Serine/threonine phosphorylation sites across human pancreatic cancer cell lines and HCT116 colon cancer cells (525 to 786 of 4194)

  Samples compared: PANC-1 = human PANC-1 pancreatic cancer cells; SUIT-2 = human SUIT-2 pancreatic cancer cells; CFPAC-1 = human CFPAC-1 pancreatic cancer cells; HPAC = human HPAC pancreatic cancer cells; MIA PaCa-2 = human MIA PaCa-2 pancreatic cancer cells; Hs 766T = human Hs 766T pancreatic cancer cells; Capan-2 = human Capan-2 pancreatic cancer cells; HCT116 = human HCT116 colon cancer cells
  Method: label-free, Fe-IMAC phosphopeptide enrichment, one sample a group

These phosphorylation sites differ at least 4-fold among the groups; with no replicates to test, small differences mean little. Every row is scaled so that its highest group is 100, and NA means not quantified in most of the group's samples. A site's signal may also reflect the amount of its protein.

gene_name,site,accession,protein,PANC-1,SUIT-2,CFPAC-1,HPAC,MIA PaCa-2,Hs 766T,Capan-2,HCT116
VIM,S39,P08670,Vimentin,100,41,35,NA,<1,NA,NA,NA
LUZP1,S659,Q86V48,Leucine zipper protein 1,43,30,24,51,45,100,17,25
LIMA1,S698,Q9UHB6,LIM domain and actin-binding protein 1,55,36,85,76,69,33,100,22
NMD3,T470,Q96D46,60S ribosomal export protein NMD3,4,10,5,8,14,16,10,100
PLEKHG2,S1309,Q9H7P9,Pleckstrin homology domain-containing family G member 2,100,2,NA,NA,NA,NA,NA,NA
TNKS1BP1,S1385,Q9C0C2,182 kDa tankyrase-1-binding protein,49,29,100,26,35,69,35,15
MRE11,S649,P49959,Double-strand break repair protein MRE11,67,52,46,67,88,66,100,6
TRA2B,S102,P62995,Transformer-2 protein homolog beta,NA,7,44,75,100,70,95,NA
PRRC2A,T807,P48634,Protein PRRC2A,NA,91,100,55,18,21,11,NA
TAGLN2,S163,P37802,Transgelin-2,19,2,100,11,3,6,7,2
POP1,S730,Q99575,Ribonucleases P/MRP protein subunit POP1,55,100,22,35,90,63,NA,88
PRP4K,S87 and/or S93,Q13523,Serine/threonine-protein kinase PRP4 homolog,NA,100,NA,NA,5,45,NA,88
SORBS3,S348,O60504,Vinexin,19,42,27,26,47,100,27,29
SVIL,S245,O95425,Supervillin,59,33,93,100,43,61,50,1
PCYT1A,S343,P49585,Choline-phosphate cytidylyltransferase A,100,31,98,14,54,49,56,37
TJP2,S966,Q9UDY2,Tight junction protein 2,28,25,37,100,17,NA,57,19
FCHO2,S403,Q0JRZ9,F-BAR domain only protein 2,59,42,58,100,32,51,61,23
AHNAK2,S5707,Q8IVF2,Protein AHNAK2,100,62,64,NA,60,15,22,1
ITGB4,S1069,P16144,Integrin beta-4,4,10,100,51,19,21,56,<1
SLC4A7,S242,Q9Y6M7,Sodium bicarbonate cotransporter 3,91,100,3,15,13,NA,7,33
EPB41L1,S510,Q9H4G0,Band 4.1-like protein 1,NA,6,13,3,1,100,4,NA
PLEKHA7,S907,Q6IQ23,Pleckstrin homology domain-containing family A member 7,6,10,22,NA,11,NA,100,NA
MISP,T377,Q8IVT2,Mitotic interactor and substrate of PLK1,NA,26,28,100,3,2,13,39
PCDH1,S973,Q08174,Protocadherin-1,2,29,61,100,15,83,60,NA
RMDN3,S46,Q96TC7,Regulator of microtubule dynamics protein 3,14,19,100,27,38,36,14,20
PCBP2,S272,Q15366,Poly(rC)-binding protein 2,82,NA,NA,NA,NA,100,17,72
SNTB1,S87,Q13884,Beta-1-syntrophin,NA,94,100,6,2,NA,18,NA
STMN1,S38,P16949,Stathmin,42,31,32,18,100,40,56,35
ATAD1,S322,Q8NBU5,Outer mitochondrial transmembrane helix translocase,24,42,NA,100,43,35,68,57
KLC3,S466,Q6P597,Kinesin light chain 3,1,2,11,33,NA,NA,30,100
CTNND1,S269,O60716,Catenin delta-1,4,NA,34,70,3,21,100,13
PXN,S106,P49023,Paxillin,100,45,65,75,27,22,86,30
DDX54,S75,Q8TDD1,ATP-dependent RNA helicase DDX54,34,55,16,25,60,13,16,100
JUN/JUND,S73,P05412,Transcription factor Jun,59,100,42,21,78,6,20,70
MAP1B,S1396 and/or S1400,P46821,Microtubule-associated protein 1B,56,41,100,14,<1,5,NA,3
SQSTM1,S328,Q13501,Sequestosome-1,100,16,70,25,25,40,47,37
EML4,S144,Q9HC35,Echinoderm microtubule-associated protein-like 4,60,98,100,52,23,14,87,21
PRR15,S49,Q8IV56,Proline-rich protein 15,NA,7,33,100,4,34,53,NA
RMDN3,S212,Q96TC7,Regulator of microtubule dynamics protein 3,25,NA,100,50,15,41,13,NA
RABGGTB,T3,P53611,Geranylgeranyl transferase type-2 subunit beta,33,39,21,12,23,100,20,87
EAPP,S109 and/or S111,Q56P03,E2F-associated phosphoprotein,25,34,17,35,76,35,43,100
KCTD12,T178,Q96CX2,BTB/POZ domain-containing protein KCTD12,NA,NA,2,NA,3,100,NA,NA
NIBAN1,S602,Q9BZQ8,Protein Niban 1,11,100,NA,68,29,36,NA,NA
ITGB4,S1474,P16144,Integrin beta-4,20,89,100,42,48,70,57,4
NDRG3,S331,Q9UGV2,Protein NDRG3,31,43,30,18,29,100,29,55
SMARCC2,S283,Q8TAQ2,SWI/SNF complex subunit SMARCC2,70,33,20,32,55,46,100,14
MARCKS,S118,P29966,Myristoylated alanine-rich C-kinase substrate,23,45,85,95,40,100,43,16
AHNAK,S4986,Q09666,Neuroblast differentiation-associated protein AHNAK,100,39,80,61,43,21,9,NA
CEP170,S838,Q5SW79,Centrosomal protein of 170 kDa,92,60,35,21,32,100,28,30
GBF1,S1476,Q92538,Golgi-specific brefeldin A-resistance guanine nucleotide exchange factor 1,100,100,96,54,29,23,17,40
PHRF1,S1202,Q9P1Y6,PHD and RING finger domain-containing protein 1,100,1,15,36,51,56,70,51
PAK4,S104,O96013,Serine/threonine-protein kinase PAK 4,100,18,27,17,11,21,13,2
PAK4,S99,O96013,Serine/threonine-protein kinase PAK 4,100,18,27,NA,11,21,13,2
MYBBP1A,S1163,Q9BQG0,Myb-binding protein 1A,65,69,8,10,100,68,17,91
ARHGEF7,S257,Q14155,Rho guanine nucleotide exchange factor 7,29,15,7,7,7,21,11,100
NME2/NME2P1,S120,P22392,Nucleoside diphosphate kinase B,41,39,100,27,24,18,27,55
SYNPO,S833,Q8N3V7,Synaptopodin,100,NA,10,32,NA,86,5,NA
MICALL2,S143,Q8IY33,MICAL-like protein 2,100,13,40,55,16,14,27,5
LIG1,S51,P18858,DNA ligase 1,28,69,21,21,100,49,72,59
PDE5A,S86,O76074,"cGMP-specific 3',5'-cyclic phosphodiesterase",100,NA,<1,3,NA,NA,NA,2
ZNHIT6,S25,Q9NWK9,Box C/D snoRNA protein 1,100,14,14,25,19,NA,12,43
HDGF,S132 and/or S133,P51858,Hepatoma-derived growth factor,25,29,38,70,49,63,100,12
MYH14,S1983,Q7Z406,Myosin-14,NA,NA,9,100,NA,NA,18,5
NDRG1,T366,Q92597,Protein NDRG1,NA,15,44,37,64,100,32,55
LMO7,S895,Q8WWI1,LIM domain only protein 7,3,7,56,100,9,12,32,NA
CHERP,S815 and/or S817 and/or T819,Q8IWX8,Calcium homeostasis endoplasmic reticulum protein,18,45,65,72,58,49,100,55
AHNAK,S5763,Q09666,Neuroblast differentiation-associated protein AHNAK,95,56,49,52,100,90,54,11
FILIP1L,S791,Q4L180,Filamin A-interacting protein 1-like,2,NA,3,NA,100,NA,NA,NA
ATXN2L,S424,Q8WWM7,Ataxin-2-like protein,100,87,34,22,46,54,34,65
GAPVD1,S902,Q14C86,GTPase-activating protein and VPS9 domain-containing protein 1,15,13,8,11,14,91,NA,100
EPS8L3,S231,Q8TE67,Epidermal growth factor receptor kinase substrate 8-like protein 3,NA,20,100,2,1,NA,34,NA
RB1,S788,P06400,Retinoblastoma-associated protein,5,31,3,8,50,100,48,6
PHLDB2,S934,Q86SQ0,Pleckstrin homology-like domain family B member 2,<1,13,8,NA,100,NA,7,20
NAPRT,S537,Q6XQN6,Nicotinate phosphoribosyltransferase,NA,NA,86,100,NA,16,38,13
PKP3,S180,Q9Y446,Plakophilin-3,5,9,42,40,9,7,100,10
ERCC5,S384,P28715,DNA excision repair protein ERCC-5,18,49,33,68,53,61,100,32
RPL4,S295,P36578,Large ribosomal subunit protein uL4,78,45,26,24,73,25,28,100
PKP2,S329,Q99959,Plakophilin-2,NA,24,89,100,27,4,62,NA
MISP,S394,Q8IVT2,Mitotic interactor and substrate of PLK1,3,81,33,100,7,NA,18,98
CAVIN3,S165 and/or S166,Q969G5,Caveolae-associated protein 3,100,NA,26,49,NA,NA,NA,24
CCNL2,S348,Q96S94,Cyclin-L2,21,40,16,61,48,32,27,100
IRS2,S915,Q9Y4H2,Insulin receptor substrate 2,3,23,21,100,21,14,16,2
AHNAK,T4100,Q09666,Neuroblast differentiation-associated protein AHNAK,100,34,30,24,53,20,8,4
NKAP,S149,Q8N5F7,NF-kappa-B-activating protein,100,80,52,24,68,71,61,67
PACSIN3,S354,Q9UKS6,Protein kinase C and casein kinase substrate in neurons protein 3,25,31,33,38,50,100,10,81
CBL,S483,P22681,E3 ubiquitin-protein ligase CBL,100,29,25,11,28,45,50,33
NHSL3,S669 and/or S673,Q9P206,NHS-like protein 3,15,19,51,100,30,71,92,14
IRS2,S1149 and/or S1162,Q9Y4H2,Insulin receptor substrate 2,4,37,33,100,18,15,20,NA
PHRF1,S973,Q9P1Y6,PHD and RING finger domain-containing protein 1,100,2,15,38,47,41,49,68
CCNYL1,S344,Q8N7R7,Cyclin-Y-like protein 1,100,30,39,35,30,39,16,28
LSR,S643,Q86X29,Lipolysis-stimulated lipoprotein receptor,8,10,19,100,NA,NA,18,99
VIM,S42,P08670,Vimentin,100,23,38,NA,17,NA,NA,NA
NASP,S244,P49321,Nuclear autoantigenic sperm protein,64,43,100,54,19,43,34,5
NUMB,S438,P49757,Protein numb homolog,35,38,100,19,35,11,18,15
SLC12A7,T30,Q9Y666,Solute carrier family 12 member 7,100,10,11,38,NA,8,16,17
PLEC,T4632 and/or S4634,Q15149,Plectin,17,15,23,100,27,38,49,9
PPP1R1B,S102,Q9UD71,Protein phosphatase 1 regulatory subunit 1B,48,37,13,NA,NA,NA,100,NA
PDLIM1,S130,O00151,PDZ and LIM domain protein 1,32,7,53,15,NA,100,NA,12
DDB2,S26,Q92466,DNA damage-binding protein 2,20,18,100,30,33,56,25,79
SH2D3A,S201,Q9BRG2,SH2 domain-containing protein 3A,NA,NA,71,100,12,NA,60,43
CD2AP,S458,Q9Y5K6,CD2-associated protein,11,19,100,49,20,30,80,19
CUSTOS,S179,Q96C57,Protein CUSTOS,30,53,12,16,100,31,20,46
UTP14A,S405 and/or S407,Q9BVJ6,U3 small nucleolar RNA-associated protein 14 homolog A,100,48,21,53,86,60,39,77
MYO18A,S728,Q92614,Unconventional myosin-XVIIIa,51,53,100,39,45,6,26,26
HDAC4,S565,P56524,Histone deacetylase 4,63,50,33,40,29,46,100,25
PALLD,S1116 and/or S1118 and/or S1121,Q8WX93,Palladin,3,6,5,27,13,92,4,100
CTNNB1,S552,P35222,Catenin beta-1,7,1,26,57,1,30,100,40
NTSR1,S401 and/or S404,P30989,Neurotensin receptor type 1,30,NA,7,NA,NA,100,22,18
EPPK1,S2718,P58107,Epiplakin,16,NA,85,100,NA,7,38,53
LMO7,S1586,Q8WWI1,LIM domain only protein 7,6,12,100,79,9,35,21,NA
KRT19,S72,P08727,"Keratin, type I cytoskeletal 19",NA,6,75,100,15,2,65,4
MAPT,S713 and/or S717,P10636,Microtubule-associated protein tau,NA,58,9,7,15,NA,28,100
TRIM16,S60,O95361,Tripartite motif-containing protein 16,31,17,NA,100,18,14,27,8
LAD1,S365,O00515,Ladinin-1,NA,NA,100,6,NA,NA,34,6
NOC2L,S49,Q9Y3T9,Nucleolar complex protein 2 homolog,50,64,29,39,56,46,23,100
ESYT1,S686,Q9BSJ8,Extended synaptotagmin-1,23,33,100,17,40,39,30,8
MCM3,T713,P25205,DNA replication licensing factor MCM3,27,16,16,31,29,29,37,100
TNS3,S660,Q68CZ2,Tensin-3,100,59,16,12,53,47,45,NA
CARD11,S886,Q9BXL7,Caspase recruitment domain-containing protein 11,NA,18,100,52,32,NA,24,NA
DTX3L,S202,Q8TDB6,E3 ubiquitin-protein ligase DTX3L,9,13,100,55,10,70,39,6
TBC1D4,S588,O60343,TBC1 domain family member 4,5,38,4,25,39,81,25,100
TOR1AIP1,S154,Q5JTV8,Torsin-1A-interacting protein 1,24,46,100,42,22,29,51,39
NDRG1,S330,Q92597,Protein NDRG1,5,21,72,50,71,100,NA,81
SIRT2,S368,Q8IXJ6,NAD-dependent protein deacetylase sirtuin-2,100,NA,23,11,NA,41,NA,NA
AAK1,T620 and/or S623,Q2M2I8,AP2-associated protein kinase 1,77,29,29,100,32,31,48,14
MICALL1,S621,Q8N3F8,MICAL-like protein 1,19,NA,22,96,49,100,43,NA
AP3D1,S829,O14617,AP-3 complex subunit delta-1,92,82,21,NA,83,90,40,100
PLEKHA6,S777,Q9Y2H5,Pleckstrin homology domain-containing family A member 6,NA,31,80,57,10,NA,100,NA
AJUBA,S263,Q96IF1,LIM domain-containing protein ajuba,63,36,53,93,48,100,12,14
CTTNBP2NL,S568,Q9P2B4,CTTNBP2 N-terminal-like protein,66,81,67,100,38,58,46,18
NOP2,S786,P46087,28S rRNA (cytosine(4447)-C(5))-methyltransferase,54,69,NA,NA,74,22,NA,100
FLNB,S2478,O75369,Filamin-B,31,55,100,87,43,22,16,10
MYO18A,S1970 and/or S1974,Q92614,Unconventional myosin-XVIIIa,100,75,75,41,82,20,NA,NA
SMC4,S28,Q9NTJ3,Structural maintenance of chromosomes protein 4,63,60,22,65,100,76,100,49
NOP2,S732,P46087,28S rRNA (cytosine(4447)-C(5))-methyltransferase,28,54,6,6,65,NA,27,100
CARHSP1,S26,Q9Y2V2,Calcium-regulated heat-stable protein 1,49,23,42,30,24,18,100,NA
SYNM,S1044 and/or S1049,O15061,Synemin,100,9,NA,NA,NA,NA,NA,NA
PCYT1A,S347,P49585,Choline-phosphate cytidylyltransferase A,100,33,31,14,83,47,32,76
WASHC2A/WASHC2C,S619 and/or S620,Q641Q2,WASH complex subunit 2A,100,67,31,66,77,88,28,23
ACLY,S455,P53396,ATP-citrate synthase,54,76,100,34,24,50,31,69
PTGES3,S148 and/or S151,Q15185,Prostaglandin E synthase 3,72,100,67,54,58,17,23,90
BCAR1,S355,P56945,Breast cancer anti-estrogen resistance protein 1,21,31,100,36,7,27,45,10
NAP1L1,T62,P55209,Nucleosome assembly protein 1-like 1,100,32,14,52,34,8,7,25
SPTBN1,S2165 and/or S2169,Q01082,"Spectrin beta chain, non-erythrocytic 1",22,33,100,53,13,17,21,21
SAMHD1,S33,Q9Y3Z3,Deoxynucleoside triphosphate triphosphohydrolase SAMHD1,26,97,20,11,31,100,11,37
TP53BP2,S698,Q13625,Apoptosis-stimulating of p53 protein 2,84,36,100,50,68,13,59,65
SLC35B2,S427,Q8TB61,Adenosine 3'-phospho 5'-phosphosulfate transporter 1,37,24,100,22,15,46,42,48
PKP3,S123,Q9Y446,Plakophilin-3,8,17,57,66,13,8,100,33
TNKS1BP1,T131,Q9C0C2,182 kDa tankyrase-1-binding protein,20,36,73,41,13,100,44,15
CTNNA1,S652,P35221,Catenin alpha-1,11,NA,70,100,3,19,100,24
GNL1,T48 and/or T50 and/or S51,P36915,Guanine nucleotide-binding protein-like 1,21,26,33,47,51,56,47,100
CEBPB,S231,P17676,CCAAT/enhancer-binding protein beta,45,45,100,NA,NA,NA,36,21
ELAC2,S199,Q9BQ52,Zinc phosphodiesterase ELAC protein 2,35,51,NA,NA,76,48,25,100
AHNAK,S5739,Q09666,Neuroblast differentiation-associated protein AHNAK,92,46,63,77,100,77,78,10
NEDD4L,S448,Q96PU5,E3 ubiquitin-protein ligase NEDD4-like,12,34,51,69,100,64,47,48
SORBS2,S278,O94875,Sorbin and SH3 domain-containing protein 2,NA,NA,67,100,2,56,8,NA
HNRNPK,S216,P61978,Heterogeneous nuclear ribonucleoprotein K,66,39,100,36,46,23,33,59
DSP,S165 and/or S166,P15924,Desmoplakin,NA,NA,100,65,NA,17,29,70
CERS2,S341 and/or T346 and/or S348,Q96G23,Ceramide synthase 2,25,20,53,66,44,89,100,72
CHAF1B,S410,Q13112,Chromatin assembly factor 1 subunit B,30,51,17,17,44,41,29,100
TNIK,S640,Q9UKE5,TRAF2 and NCK-interacting protein kinase,NA,2,11,9,19,NA,8,100
EIF3B,S164,P55884,Eukaryotic translation initiation factor 3 subunit B,100,NA,NA,NA,21,14,30,27
SORT1,S825,Q99523,Sortilin,11,100,20,14,25,64,NA,NA
MYOF,S174,Q9NZM1,Myoferlin,47,24,95,100,34,35,34,3
CPSF2,S419 and/or S420 and/or S423,Q9P2I0,Cleavage and polyadenylation specificity factor subunit 2,19,29,45,72,63,43,61,100
MAP1B,S1793,P46821,Microtubule-associated protein 1B,83,30,100,17,NA,9,5,3
AHNAK,T5824,Q09666,Neuroblast differentiation-associated protein AHNAK,100,23,37,35,70,26,37,2
UBE2O,S839,Q9C0C9,(E3-independent) E2 ubiquitin-conjugating enzyme,37,21,39,19,21,16,14,100
KRT8,S39,P05787,"Keratin, type II cytoskeletal 8",53,19,NA,100,NA,NA,NA,18
PHLDB1,S518 and/or S520,Q86UU1,Pleckstrin homology-like domain family B member 1,73,35,47,6,63,61,100,30
CRACDL,S113,Q6NV74,CRACD-like protein,1,NA,2,NA,NA,100,5,NA
LARP1,T526,Q6PKG0,La-related protein 1,72,100,53,68,54,80,57,19
SYNPO,S685,Q8N3V7,Synaptopodin,100,NA,10,32,NA,94,3,1
PRKCA,S226,P17252,Protein kinase C alpha type,39,12,100,14,20,27,9,NA
MAP1B,S1881,P46821,Microtubule-associated protein 1B,36,17,100,6,NA,NA,NA,4
ANKRD17,S2401,O75179,Ankyrin repeat domain-containing protein 17,57,92,100,81,73,71,52,18
SLC14A1,S12,Q13336,Urea transporter 1,NA,23,100,27,NA,9,NA,NA
TNKS1BP1,S672,Q9C0C2,182 kDa tankyrase-1-binding protein,32,28,67,66,60,100,48,10
CEBPZ,S34,Q03701,CCAAT/enhancer-binding protein zeta,100,52,43,62,72,51,2,79
LIMCH1,S217,Q9UPQ0,LIM and calponin homology domains-containing protein 1,2,2,27,21,100,NA,13,2
FMNL2,S171,Q96PY5,Formin-like protein 2,95,62,43,100,78,43,5,36
AFAP1L2,S344,Q8N4X5,Actin filament-associated protein 1-like 2,14,10,28,14,NA,100,29,NA
SIPA1L1,S1549,O43166,Signal-induced proliferation-associated 1-like protein 1,27,24,70,100,25,NA,49,27
ERG,Y23 and/or T25,P11308,Transcriptional regulator ERG,NA,2,NA,3,NA,NA,NA,100
SVIL,S221,O95425,Supervillin,69,24,96,100,44,58,44,NA
TACC2,S2359,O95359,Transforming acidic coiled-coil-containing protein 2,100,85,60,69,17,75,47,49
RAB11FIP1,S357,Q6WKZ4,Rab11 family-interacting protein 1,9,NA,100,74,20,NA,56,46
AAK1,S637,Q2M2I8,AP2-associated protein kinase 1,100,43,39,87,36,26,33,8
CAVIN1,S127,Q6NZI2,Caveolae-associated protein 1,29,11,13,13,29,100,4,2
SLC26A2,S12 and/or S16,P50443,Sulfate transporter,100,NA,NA,NA,23,13,4,10
NHSL3,S342,Q9P206,NHS-like protein 3,33,31,89,100,35,50,83,22
SRRM2,S322 and/or S323,Q9UQ35,Serine/arginine repetitive matrix protein 2,53,52,25,19,52,52,60,100
FAM114A1,S196,Q8IWE2,Protein NOXP20,11,34,66,35,25,100,34,26
FAM114A1,S200,Q8IWE2,Protein NOXP20,11,34,66,35,NA,100,34,NA
WDR62,S1144,O43379,WD repeat-containing protein 62,100,24,17,16,NA,15,9,11
MDC1,S453 and/or T455,Q14676,Mediator of DNA damage checkpoint protein 1,52,28,23,NA,51,NA,29,100
PFKP,S386,Q01813,"ATP-dependent 6-phosphofructokinase, platelet type",33,27,100,41,43,20,31,18
NSRP1,S33,Q9H0G5,Nuclear speckle splicing regulatory protein 1,67,100,18,33,33,44,19,21
RBM10,S154,P98175-5,RNA-binding protein 10,47,33,20,24,27,35,45,100
NRBP1,T433,Q9UHY1,Nuclear receptor-binding protein,42,26,65,100,47,50,81,22
SLC38A1,S49,Q9H2H9,Sodium-coupled neutral amino acid symporter 1,21,100,5,49,47,15,6,25
HIRIP3,S125,Q9BW71,HIRA-interacting protein 3,25,20,17,14,52,50,68,100
CD2AP,S542,Q9Y5K6,CD2-associated protein,NA,33,100,30,NA,NA,NA,4
ITGB4,S1483,P16144,Integrin beta-4,3,13,100,22,15,18,19,NA
HSF1,S363,Q00613,Heat shock factor protein 1,100,33,25,89,54,72,50,75
RB1,T826,P06400,Retinoblastoma-associated protein,10,31,NA,11,63,100,50,13
RB1,T821,P06400,Retinoblastoma-associated protein,10,31,4,11,63,100,50,13
EHBP1L1,S191,Q8N3D4,EH domain-binding protein 1-like protein 1,51,46,100,88,45,45,23,26
LARP1,S824,Q6PKG0,La-related protein 1,100,99,46,47,32,44,20,31
KANK2,S375,Q63ZY3,KN motif and ankyrin repeat domain-containing protein 2,100,31,19,31,58,85,40,35
WASHC2A/WASHC2C,S802,Q641Q2,WASH complex subunit 2A,8,50,NA,67,21,100,NA,NA
FOXP1,S83,Q9H334,Forkhead box protein P1,NA,5,11,23,6,100,13,4
BOD1L1,S2986,Q8NFC6,Biorientation of chromosomes in cell division protein 1-like 1,32,43,39,49,100,20,48,22
SNTB2,S95,Q13425,Beta-2-syntrophin,57,48,45,22,88,100,57,58
YAP1,T143,P46937,Transcriptional coactivator YAP1,25,36,100,37,3,17,36,17
PLEC,S720,Q15149,Plectin,9,14,53,100,18,37,25,8
FKBP15,S1162 and/or S1164,Q5T1M5,FK506-binding protein 15,29,29,10,43,28,100,37,23
FAM83H,S523,Q6ZRV2,Protein FAM83H,44,18,84,100,34,55,95,32
STK10,T185,O94804,Serine/threonine-protein kinase 10,21,16,54,13,47,95,100,12
ATAD2,S327,Q6PL18,ATPase family AAA domain-containing protein 2,36,100,8,27,67,42,37,31
MYBBP1A,S11,Q9BQG0,Myb-binding protein 1A,65,100,NA,20,100,50,33,81
KRT8,S274,P05787,"Keratin, type II cytoskeletal 8",45,24,47,100,48,6,28,16
ARFGEF2,S218 and/or S227,Q9Y6D5,Brefeldin A-inhibited guanine nucleotide-exchange protein 2,64,71,100,43,46,76,56,15
KRT18,S42,P05783,"Keratin, type I cytoskeletal 18",39,22,43,100,21,38,41,5
LMO7,S704,Q8WWI1,LIM domain only protein 7,NA,4,20,100,4,NA,45,NA
NUFIP2,S652,Q7Z417,FMR1-interacting protein NUFIP2,100,49,58,34,36,34,11,78
MAP1B,S1298,P46821,Microtubule-associated protein 1B,55,26,100,14,NA,10,3,4
VCAN,S2116,P13611,Versican core protein,NA,100,4,NA,NA,NA,NA,NA
SAMHD1,T592,Q9Y3Z3,Deoxynucleoside triphosphate triphosphohydrolase SAMHD1,22,100,5,3,20,81,6,43
TPD52L2,S12,O43399,Tumor protein D54,54,67,41,15,100,58,73,48
FAM83H,S892,Q6ZRV2,Protein FAM83H,53,20,73,69,46,63,100,29
SPTAN1,S1031,Q13813,"Spectrin alpha chain, non-erythrocytic 1",16,16,4,65,11,<1,57,100
PTPN14,S578,Q15678,Tyrosine-protein phosphatase non-receptor type 14,100,25,79,4,80,65,51,16
LIMCH1,S231,Q9UPQ0,LIM and calponin homology domains-containing protein 1,<1,NA,23,27,100,NA,11,2
SARG,S560,Q9BW04,Specifically androgen-regulated gene protein,NA,NA,28,100,10,5,38,NA
CCDC86,T3,Q9H6F5,Coiled-coil domain-containing protein 86,11,34,5,8,66,67,28,100
GIT1,S362,Q9Y2X7,ARF GTPase-activating protein GIT1,25,23,19,24,19,NA,NA,100
EPB41L2,S39,O43491,Band 4.1-like protein 2,100,31,34,9,48,11,27,17
MXRA7,S144,P84157,Matrix-remodeling-associated protein 7,100,22,12,10,32,27,NA,30
WIPF2,S267,Q8TF74,WAS/WASL-interacting protein family member 2,40,33,100,72,31,39,76,24
MDC1,S299 and/or T301,Q14676,Mediator of DNA damage checkpoint protein 1,70,31,22,15,44,26,25,100
GRB7,S361,Q14451,Growth factor receptor-bound protein 7,NA,9,100,15,2,NA,16,10
PPL,S14,O60437,Periplakin,22,NA,58,100,7,26,91,4
AKAP13,S1929,Q12802,A-kinase anchor protein 13,56,25,100,60,41,51,35,50
SPTBN1,T2328,Q01082,"Spectrin beta chain, non-erythrocytic 1",44,30,100,81,17,11,26,17
DBNL,S275,Q9UJU6,Drebrin-like protein,77,62,61,58,100,45,54,22
SPINDOC,S308,Q9BUA3,Spindlin interactor and repressor of chromatin-binding protein,40,80,17,28,82,62,30,100
TJP3,S164,O95049,Tight junction protein ZO-3,NA,4,23,87,9,NA,100,18
FNBP1,S296 and/or S299,Q96RU3,Formin-binding protein 1,100,27,33,37,27,36,19,17
ATXN2L,S634,Q8WWM7,Ataxin-2-like protein,91,100,NA,38,71,NA,4,3
ITGB4,S1454 and/or S1457,P16144,Integrin beta-4,4,20,100,57,37,25,39,NA
MARCKSL1,S36,P49006,MARCKS-related protein,NA,49,53,38,24,12,35,100
CCDC86,S80,Q9H6F5,Coiled-coil domain-containing protein 86,NA,32,3,9,51,71,25,100
HLA-A,S356 and/or S359,P04439,"HLA class I histocompatibility antigen, A alpha chain",52,NA,100,NA,22,21,NA,13
MAP3K20,S593,Q9NYL2,Mitogen-activated protein kinase kinase kinase 20,100,17,22,12,15,4,10,6
AHNAK,S5830,Q09666,Neuroblast differentiation-associated protein AHNAK,30,6,34,13,5,100,18,NA
REPS1,S709,Q96D71,RalBP1-associated Eps domain-containing protein 1,41,100,34,NA,18,48,55,72
LIMCH1,S303,Q9UPQ0,LIM and calponin homology domains-containing protein 1,NA,NA,16,10,100,NA,3,1
ANXA2/ANXA2P2,T19,P07355,Annexin A2,71,12,100,37,20,22,32,8
FLNA,S1338,P21333,Filamin-A,20,19,100,NA,NA,NA,NA,NA
PDHA1,S232,P08559,"Pyruvate dehydrogenase E1 component subunit alpha, somatic form, mitochondrial",6,51,53,90,100,23,31,12
CTTN,T399,Q14247,Src substrate cortactin,4,42,NA,100,19,NA,40,22